# Proteome of mouse Meis1/Hoxa9 leukemic cells after Tut4/7 deletion or treatment with the TUT4/7 inhibitor 2266

Mouse hematopoietic cells transformed with Meis1 and Hoxa9 form an acute myeloid leukemia model. TUT4 and TUT7 are terminal uridylyl transferases that add uridines to RNA 3' ends, marking certain mRNAs and microRNA precursors for decay or altered processing. Leukemic cells with conditional deletion of Tut4/7 and wild-type cells were cultured with DMSO vehicle. Wild-type cells were also treated with the preclinical small-molecule TUT4/7 inhibitor 2266, which blocks the enzymes' activity rather than removing the proteins.

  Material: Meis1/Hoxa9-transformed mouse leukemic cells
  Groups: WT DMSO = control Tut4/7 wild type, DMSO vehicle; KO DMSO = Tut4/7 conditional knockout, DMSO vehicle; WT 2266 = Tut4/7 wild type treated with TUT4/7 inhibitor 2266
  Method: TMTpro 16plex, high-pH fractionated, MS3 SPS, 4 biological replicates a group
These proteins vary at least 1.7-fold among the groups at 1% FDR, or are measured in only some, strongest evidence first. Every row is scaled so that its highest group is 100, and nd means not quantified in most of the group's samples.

Gene	WT DMSO	KO DMSO	WT 2266
Tut4	99	6	100
Tut7	97	9	100
Msrb2	20	19	100
Smarca2	100	98	49
Cpt1a	86	100	41
Pmpca	58	53	100
Coq8b	90	100	50
Yars2	100	86	56
Napsa	49	55	100
Tars2	89	100	57

Tut4 and Tut7 fall to under a tenth of their wild-type level in the knockout cells. The inhibitor leaves both proteins at their normal level, as expected for a drug that blocks catalysis. Carnitine palmitoyltransferase 1A, which controls the entry of fatty acids into mitochondria for oxidation, is lower after 2266 treatment but not after deletion, and a few mitochondrial proteins such as Msrb2 and Pmpca are higher only with the drug, so some of its effects may not come from TUT4/7 loss.